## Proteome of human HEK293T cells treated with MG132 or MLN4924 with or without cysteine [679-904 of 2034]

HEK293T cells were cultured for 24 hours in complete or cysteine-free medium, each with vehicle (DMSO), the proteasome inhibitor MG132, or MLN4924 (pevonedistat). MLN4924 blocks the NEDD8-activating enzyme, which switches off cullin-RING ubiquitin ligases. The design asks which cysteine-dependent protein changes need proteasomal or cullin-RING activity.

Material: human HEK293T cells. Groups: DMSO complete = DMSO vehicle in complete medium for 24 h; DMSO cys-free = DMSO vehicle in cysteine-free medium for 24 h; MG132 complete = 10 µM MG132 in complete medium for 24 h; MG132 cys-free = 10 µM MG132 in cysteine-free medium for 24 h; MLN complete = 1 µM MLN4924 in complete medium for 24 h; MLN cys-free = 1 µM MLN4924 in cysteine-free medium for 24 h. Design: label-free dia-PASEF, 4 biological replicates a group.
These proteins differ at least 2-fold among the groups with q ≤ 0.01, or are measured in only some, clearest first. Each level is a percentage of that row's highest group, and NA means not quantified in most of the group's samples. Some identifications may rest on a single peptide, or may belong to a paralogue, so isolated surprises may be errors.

| symbol | accession | DMSO complete | DMSO cys-free | MG132 complete | MG132 cys-free | MLN complete | MLN cys-free |
| --- | --- | --- | --- | --- | --- | --- | --- |
| PPWD1 | Q96BP3 | 46 | 56 | 46 | 67 | 100 | 90 |
| GADD45GIP1 | Q8TAE8 | 99 | 100 | 54 | 48 | 75 | 65 |
| SAP30L | Q9HAJ7 | 34 | 39 | 42 | 27 | 100 | 82 |
| ZBTB11 | O95625 | 32 | 50 | 100 | 54 | 65 | 30 |
| PSMD12 | O00232 | 42 | 26 | 75 | 100 | 40 | 53 |
| CCNE2 | O96020 | NA | NA | 22 | 33 | 100 | 54 |
| ZDBF2 | Q9HCK1 | 62 | 51 | 100 | 44 | 59 | 67 |
| MAPK8IP1 | Q9UQF2 | 36 | 27 | 100 | 83 | 87 | 76 |
| E4F1 | Q66K89 | 98 | 79 | 77 | 45 | 100 | 99 |
| PLD3 | Q8IV08 | 44 | 50 | 74 | 100 | 41 | 75 |
| C1orf198 | Q9H425 | 48 | 50 | 100 | 72 | 45 | 53 |
| GADD45B | O75293 | NA | NA | 38 | 100 | NA | NA |
| CCDC34 | Q96HJ3 | 49 | 44 | 100 | 85 | 44 | 53 |
| PAIP2B | Q9ULR5 | 100 | 91 | 59 | 42 | 54 | 56 |
| HLTF | Q14527 | 49 | 45 | 72 | 100 | 79 | 47 |
| ARCN1 | P48444 | 44 | 46 | 84 | 100 | 53 | 54 |
| RAC1 | P63000 | 42 | 24 | 54 | 92 | 61 | 100 |
| CAAP1 | Q9H8G2 | 100 | 85 | 58 | 43 | 81 | 85 |
| TMEM167A | Q8TBQ9 | 78 | NA | 81 | 100 | 18 | 65 |
| PSMC2 | P35998 | 40 | 54 | 100 | 90 | 37 | 42 |
| PAX2 | Q02962 | 100 | 85 | 45 | 44 | 38 | 32 |
| BLOC1S5 | Q8TDH9 | 100 | 84 | 51 | 42 | 56 | 62 |
| AHSA1 | O95433 | 41 | 32 | 69 | 100 | 43 | 51 |
| IFT46 | Q9NQC8 | 51 | 58 | 90 | 100 | 43 | 57 |
| SMARCD1 | Q96GM5 | 45 | 33 | 78 | 77 | 100 | 98 |
| HSP90AA4P | Q58FG1 | 37 | 51 | 91 | 100 | 31 | 47 |
| CCHCR1 | Q8TD31 | 29 | 25 | 100 | 79 | 43 | 47 |
| SGO1 | Q5FBB7 | 45 | 43 | 100 | 87 | 89 | 86 |
| DMD | P11532 | 68 | 100 | 61 | 58 | 33 | 31 |
| PPP1R14B | Q96C90 | 99 | 100 | 57 | 44 | 76 | 73 |
| ZNF367 | Q7RTV3 | NA | NA | 74 | 100 | 35 | 34 |
| ACO2 | Q99798 | 43 | 56 | 73 | 100 | 34 | 44 |
| NSA2 | O95478 | 50 | 42 | 80 | 100 | 85 | 72 |
| CRYZL1 | O95825 | 41 | 40 | 83 | 100 | 34 | 41 |
| NID1 | P14543 | 42 | 41 | 34 | 100 | 33 | 42 |
| SOX18 | P35713 | 44 | 36 | 83 | 100 | 41 | 34 |
| MEN1 | O00255 | 61 | 31 | 75 | 86 | 100 | 73 |
| HSPA2 | P54652 | NA | 13 | 100 | 92 | NA | NA |
| GRIPAP1 | Q4V328 | 100 | 100 | 60 | 43 | 78 | 81 |
| NCOA3 | Q9Y6Q9 | 81 | 69 | 56 | 45 | 100 | 77 |
| DDA1 | Q9BW61 | 55 | 40 | 67 | 54 | 96 | 100 |
| EMSY | Q7Z589 | 88 | 85 | 68 | 43 | 98 | 100 |
| TTC33 | Q6PID6 | 44 | 54 | 76 | 100 | 70 | 64 |
| SKP2 | Q13309 | 81 | 17 | 78 | 85 | 100 | 75 |
| L1RE1 | Q9UN81 | 70 | 100 | 95 | 88 | 43 | 69 |
| MLLT10 | P55197 | 100 | 88 | 55 | 46 | 75 | 70 |
| AGA | P20933 | 76 | 100 | 53 | 45 | 59 | 72 |
| SMARCAL1 | Q9NZC9 | 100 | 92 | 61 | 44 | 85 | 76 |
| MRNIP | Q6NTE8 | 100 | 94 | 52 | 48 | 95 | 93 |
| COPE | O14579 | 43 | 45 | 74 | 100 | 38 | 49 |
| ARL6IP1 | Q15041 | 33 | 21 | 61 | 100 | 82 | 96 |
| COX17 | Q14061 | 100 | 94 | 50 | 44 | 47 | 64 |
| RHBDD2 | Q6NTF9 | NA | NA | 77 | 100 | NA | 19 |
| CBX2 | Q14781 | 86 | 87 | 51 | 43 | 100 | 80 |
| TRAPPC2L | Q9UL33 | 48 | 26 | 100 | 100 | 38 | 42 |
| TMSB4X | P62328 | 100 | 94 | 54 | 46 | 74 | 73 |
| GLI2 | P10070 | 74 | 67 | 47 | 36 | 92 | 100 |
| SNCA | P37840 | 100 | 65 | 44 | 31 | 60 | 60 |
| SPCS1 | Q9Y6A9 | 23 | 26 | 66 | 100 | 29 | 51 |
| SZRD1 | Q7Z422 | 100 | 79 | 58 | 43 | 64 | 65 |
| TSPAN6 | O43657 | 42 | 34 | 85 | 100 | 30 | 41 |
| SFXN1 | Q9H9B4 | 100 | 86 | 50 | 45 | 66 | 54 |
| ADGRE5 | P48960 | 100 | 88 | 63 | 42 | 64 | 55 |
| FAM136A | Q96C01 | 100 | 95 | 58 | 44 | 70 | 64 |
| ZC3H6 | P61129 | 100 | 95 | 57 | 41 | 52 | 67 |
| MORC4 | Q8TE76 | 36 | 37 | 93 | 100 | 46 | 52 |
| ZFP36 | P26651 | NA | NA | 100 | 81 | 20 | 22 |
| SP4 | Q02446 | 91 | 100 | 57 | 41 | 71 | 73 |
| LRPAP1 | P30533 | 65 | 56 | 100 | 87 | 70 | 48 |
| NEK1 | Q96PY6 | 100 | 100 | 55 | 46 | 79 | 84 |
| FAM107B | Q9H098 | 100 | 100 | 58 | 46 | 72 | 85 |
| EYA4 | O95677 | 100 | 91 | 58 | 44 | 74 | 73 |
| TRIM71 | Q2Q1W2 | 100 | 63 | 38 | 38 | 76 | 79 |
| NUP155 | O75694 | 45 | 35 | 83 | 100 | 64 | 75 |
| JAK1 | P23458 | NA | NA | 100 | 86 | 39 | 28 |
| EEF2K | O00418 | 100 | 88 | 55 | 44 | 47 | 46 |
| NKIRAS2 | Q9NYR9 | 43 | 28 | 79 | 100 | 77 | 66 |
| FAM83G | A6ND36 | 33 | 44 | 100 | 80 | 60 | 53 |
| CD63 | P08962 | 47 | 32 | 100 | 87 | 53 | 52 |
| POLR2E | P19388 | 37 | 34 | 70 | 100 | 50 | 65 |
| DDR2 | Q16832 | 49 | 100 | 80 | 93 | 23 | 69 |
| RAC3 | P60763 | 40 | 34 | 66 | 100 | 61 | 94 |
| MRC2 | Q9UBG0 | 100 | 99 | 40 | 32 | 38 | 37 |
| TNIP2 | Q8NFZ5 | 19 | 38 | 99 | 100 | 56 | 53 |
| TLN2 | Q9Y4G6 | NA | 100 | 21 | NA | NA | 15 |
| RALY | Q9UKM9 | 44 | 48 | 54 | 68 | 100 | 73 |
| MRTFA | Q969V6 | 79 | 74 | 100 | 78 | 56 | 49 |
| CCDC28B | Q9BUN5 | 49 | 50 | 100 | 75 | 42 | 45 |
| MCM6 | Q14566 | 36 | 39 | 69 | 100 | 44 | 60 |
| SOX13 | Q9UN79 | 44 | 43 | 63 | 58 | 100 | 82 |
| PPP1R14C | Q8TAE6 | 100 | 86 | 53 | 46 | 54 | 59 |
| CLNS1A | P54105 | 100 | 92 | 58 | 45 | 75 | 72 |
| EIF3E | P60228 | 37 | 26 | 66 | 100 | 39 | 51 |
| PPP2R5D | Q14738 | 67 | 80 | 47 | 51 | 100 | 93 |
| VASP | P50552 | 64 | 66 | 49 | 49 | 100 | 91 |
| CLCN3 | P51790 | 63 | 75 | 38 | 39 | 88 | 100 |
| EMC3 | Q9P0I2 | 28 | NA | 56 | 100 | 25 | NA |
| PALB2 | Q86YC2 | 80 | 100 | 55 | 36 | 78 | 79 |
| TM9SF2 | Q99805 | 28 | 52 | 93 | 100 | 20 | 41 |
| MAP4 | P27816 | 100 | 99 | 56 | 47 | 69 | 76 |
| RBM33 | Q96EV2 | 100 | 84 | 58 | 47 | 81 | 76 |
| AVEN | Q9NQS1 | 100 | 93 | 53 | 47 | 59 | 63 |
| NOSIP | Q9Y314 | 48 | 50 | 78 | 72 | 100 | 84 |
| EML4 | Q9HC35 | 100 | 79 | 57 | 49 | 67 | 53 |
| TOMM20 | Q15388 | 47 | 58 | 79 | 100 | 66 | 57 |
| MYSM1 | Q5VVJ2 | 32 | 42 | 72 | 100 | 38 | 46 |
| SOX7 | Q9BT81 | 39 | 48 | 62 | 100 | 86 | 93 |
| WDR44 | Q5JSH3 | 100 | 97 | 58 | 47 | 58 | 54 |
| PDCD4 | Q53EL6 | 49 | 87 | 36 | 38 | 72 | 100 |
| COL6A1 | P12109 | 54 | 100 | 65 | 76 | 28 | 46 |
| CTNNAL1 | Q9UBT7 | 30 | 46 | 95 | 100 | 36 | 37 |
| CLTC | Q00610 | 35 | 26 | 60 | 100 | 41 | 54 |
| TSHZ3 | Q63HK5 | 100 | 84 | 55 | 37 | 72 | 73 |
| RAB11FIP3 | O75154 | 46 | 44 | 100 | 82 | 86 | 90 |
| CCDC66 | A2RUB6 | 37 | 40 | 100 | 53 | 64 | 56 |
| AUNIP | Q9H7T9 | 51 | 44 | 100 | 72 | 52 | 55 |
| NUPR1 | O60356 | NA | 27 | 37 | 100 | NA | NA |
| KRI1 | Q8N9T8 | 100 | 91 | 64 | 45 | 91 | 89 |
| CPAP | Q9HC77 | 45 | 43 | 100 | 55 | 56 | 50 |
| ZNF609 | O15014 | 100 | 85 | 58 | 49 | 64 | 50 |
| LBH | Q53QV2 | 100 | 62 | 76 | 56 | 49 | 37 |
| SEZ6L2 | Q6UXD5 | 40 | 80 | 100 | 83 | 28 | 49 |
| POLR3K | Q9Y2Y1 | 54 | 51 | 100 | 74 | 47 | 46 |
| LIPA | P38571 | 27 | 30 | 55 | 100 | 31 | 50 |
| CAVIN1 | Q6NZI2 | 42 | 45 | 83 | 100 | 62 | 48 |
| CMC1 | Q7Z7K0 | 100 | 89 | 55 | 46 | 53 | 57 |
| LRPPRC | P42704 | 49 | 54 | 67 | 100 | 37 | 52 |
| PDRG1 | Q9NUG6 | 56 | 50 | 98 | 100 | 47 | 49 |
| PPP1R14A | Q96A00 | 100 | 99 | 52 | 45 | 59 | 69 |
| HSPB8 | Q9UJY1 | 52 | 44 | 83 | 100 | 49 | 37 |
| MRGBP | Q9NV56 | 100 | 93 | 58 | 48 | 97 | 95 |
| COA4 | Q9NYJ1 | 79 | 100 | 49 | 45 | 59 | 78 |
| HLA-B | P01889 | 46 | 50 | 78 | 100 | 45 | 56 |
| EOMES | O95936 | NA | NA | 92 | 100 | NA | 20 |
| HOXA10 | P31260 | 83 | 100 | 56 | 45 | 76 | 66 |
| ZNF3 | P17036 | 40 | 40 | 99 | 100 | 58 | 57 |
| DNASE2 | O00115 | 83 | 100 | 54 | 45 | 66 | 85 |
| EIF3M | Q7L2H7 | 40 | 31 | 72 | 100 | 39 | 52 |
| MINDY3 | Q9H8M7 | 54 | 47 | 80 | 100 | 39 | 41 |
| ATP6V0D1 | P61421 | 47 | 27 | 72 | 100 | 43 | 63 |
| TMEM87A | Q8NBN3 | 40 | 72 | 100 | 75 | 16 | 50 |
| MAVS | Q7Z434 | 95 | 100 | 51 | 46 | 62 | 67 |
| BOLA3 | Q53S33 | 100 | 84 | 52 | 46 | 53 | 63 |
| STMN2 | Q93045 | 97 | 100 | 58 | 50 | 86 | 89 |
| RLIM | Q9NVW2 | 46 | 45 | 100 | 72 | 46 | 43 |
| HMGB3 | O15347 | 86 | 100 | 52 | 45 | 69 | 73 |
| EIF2B2 | P49770 | 43 | 42 | 74 | 100 | 45 | 41 |
| NEO1 | Q92859 | 40 | 44 | 53 | 68 | 83 | 100 |
| CCNA2 | P20248 | 43 | 59 | 91 | 92 | 100 | 100 |
| CALD1 | Q05682 | 100 | 94 | 55 | 48 | 71 | 73 |
| PALM | O75781 | 95 | 100 | 61 | 43 | 85 | 81 |
| PUF60 | Q9UHX1 | 44 | 42 | 69 | 100 | 51 | 59 |
| ARID1B | Q8NFD5 | 100 | 91 | 56 | 48 | 63 | 65 |
| ATAD2 | Q6PL18 | 49 | 45 | 100 | 89 | 70 | 55 |
| HDGFL3 | Q9Y3E1 | 83 | 100 | 50 | 44 | 67 | 78 |
| PNRC1 | Q12796 | NA | NA | 67 | 100 | 31 | NA |
| KRT18 | P05783 | 43 | 59 | 93 | 100 | 92 | 82 |
| ING4 | Q9UNL4 | 64 | 58 | 48 | 44 | 100 | 89 |
| NFIL3 | Q16649 | 38 | 39 | 100 | 84 | 60 | 74 |
| ATF6B | Q99941 | 79 | 70 | 96 | 100 | 27 | 57 |
| PJA1 | Q8NG27 | 67 | 49 | 100 | 61 | 45 | 40 |
| SLC1A4 | P43007 | 26 | 72 | 56 | 58 | 20 | 100 |
| HMGA2 | P52926 | 85 | 100 | 53 | 50 | 57 | 66 |
| CDCA7L | Q96GN5 | 54 | 39 | 100 | 54 | 45 | 27 |
| EPHX1 | P07099 | 30 | 24 | 62 | 100 | 26 | 57 |
| ARPIN | Q7Z6K5 | 82 | 100 | 51 | 47 | 51 | 63 |
| GABARAPL2 | P60520 | 52 | 42 | 80 | 100 | 41 | 38 |
| RAVER2 | Q9HCJ3 | 100 | 100 | 45 | 41 | 88 | 73 |
| MRPL14 | Q6P1L8 | 100 | 65 | 45 | 38 | 53 | 56 |
| TCEAL3 | Q969E4 | 100 | 88 | 47 | 41 | 71 | 85 |
| MTSS2 | Q765P7 | 45 | 39 | 76 | 81 | 96 | 100 |
| ZNHIT6 | Q9NWK9 | 46 | 69 | 100 | 70 | 44 | 37 |
| AAMDC | Q9H7C9 | 100 | 86 | 54 | 45 | 82 | 76 |
| IQSEC1 | Q6DN90 | 88 | 100 | 57 | 43 | 92 | 94 |
| TXNDC17 | Q9BRA2 | 100 | 87 | 52 | 43 | 64 | 71 |
| SRSF11 | Q05519 | 100 | 92 | 58 | 41 | 80 | 79 |
| PSMC5 | P62195 | 44 | 41 | 79 | 100 | 45 | 56 |
| BORA | Q6PGQ7 | 55 | 54 | 57 | 44 | 100 | 88 |
| CEPT1 | Q9Y6K0 | 40 | 24 | 67 | 100 | 41 | 45 |
| CHCHD1 | Q96BP2 | 100 | 84 | 54 | 42 | 76 | 73 |
| TMOD2 | Q9NZR1 | 54 | 100 | 58 | 35 | 45 | 54 |
| RPP25 | Q9BUL9 | 100 | 80 | 48 | 45 | 86 | 81 |
| RSRC1 | Q96IZ7 | 100 | 90 | 59 | 47 | 74 | 74 |
| HSP90AB2P | Q58FF8 | 34 | 33 | 67 | 100 | 31 | 41 |
| NAB2 | Q15742 | 57 | 72 | 52 | 27 | 100 | 90 |
| NDFIP2 | Q9NV92 | NA | NA | 80 | 100 | NA | 21 |
| HDGFL2 | Q7Z4V5 | 100 | 84 | 54 | 44 | 79 | 77 |
| GPSM1 | Q86YR5 | 76 | 100 | 43 | 39 | 74 | 74 |
| NAV1 | Q8NEY1 | 100 | 94 | 72 | 56 | 56 | 49 |
| DBN1 | Q16643 | 100 | 83 | 57 | 45 | 83 | 79 |
| SH3BGRL3 | Q9H299 | 98 | 100 | 59 | 48 | 88 | 84 |
| ZNF830 | Q96NB3 | 100 | 77 | 49 | 43 | 55 | 57 |
| ANK2 | Q01484 | 35 | 100 | 45 | 36 | 21 | 38 |
| BID | P55957 | 100 | 83 | 57 | 43 | 69 | 73 |
| ZNF142 | P52746 | 43 | 37 | 100 | 64 | 51 | 36 |
| PJA2 | O43164 | 81 | 63 | 100 | 70 | 49 | 42 |
| SPCS2 | Q15005 | 31 | 42 | 73 | 100 | 36 | 48 |
| CUTA | O60888 | 100 | 86 | 54 | 38 | 80 | 79 |
| GOLT1B | Q9Y3E0 | NA | 27 | 47 | 100 | 19 | 30 |
| UBQLN4 | Q9NRR5 | 100 | 90 | 58 | 45 | 73 | 77 |
| AKT1S1 | Q96B36 | 100 | 89 | 62 | 45 | 68 | 63 |
| KLHL9 | Q9P2J3 | 29 | 31 | 60 | 100 | 52 | 62 |
| ZNF628 | Q5EBL2 | 22 | NA | NA | 100 | NA | 79 |
| HIF1A | Q16665 | NA | NA | 38 | 100 | 40 | 39 |
| ADD3 | Q9UEY8 | 92 | 100 | 44 | 46 | 62 | 62 |
| VPS26A | O75436 | 42 | 31 | 73 | 100 | 74 | 88 |
| BUB3 | O43684 | 40 | 33 | 75 | 100 | 37 | 50 |
| ZMPSTE24 | O75844 | 34 | 34 | 67 | 100 | 22 | 54 |
| TSEN34 | Q9BSV6 | 39 | 38 | 85 | 100 | 67 | 66 |
| ELP2 | Q6IA86 | 42 | 35 | 80 | 100 | 42 | 49 |
| MRPL50 | Q8N5N7 | 100 | 92 | 62 | 47 | 53 | 62 |
| PYCR1 | P32322 | 100 | 99 | 77 | 97 | 41 | 78 |
| PTP4A1 | Q93096 | 42 | 36 | 72 | 100 | 36 | 52 |
| IFI27L2 | Q9H2X8 | 100 | 61 | NA | NA | 75 | 27 |
| DKK1 | O94907 | NA | NA | 69 | 100 | 43 | 42 |
| PATL1 | Q86TB9 | 100 | 90 | 48 | 42 | 81 | 79 |
| CKS2 | P33552 | 38 | 45 | 73 | 100 | 55 | 60 |
| DBNL | Q9UJU6 | 100 | 90 | 57 | 46 | 68 | 77 |
| RANGAP1 | P46060 | 43 | 52 | 88 | 100 | 42 | 43 |
| NCOA2 | Q15596 | 100 | 96 | 56 | 49 | 61 | 58 |
| ZNF275 | Q9NSD4 | 48 | 46 | 99 | 95 | 98 | 100 |
| PLBD2 | Q8NHP8 | 95 | 100 | 45 | 55 | 86 | 95 |
| GALT | P07902 | 46 | 55 | 84 | 100 | 38 | 41 |
| TGIF2 | Q9GZN2 | 51 | 40 | 74 | 100 | 95 | 88 |
| SPRTN | Q9H040 | 56 | 55 | 100 | 57 | 49 | 43 |
| ZC2HC1A | Q96GY0 | 100 | 91 | 57 | 50 | 55 | 65 |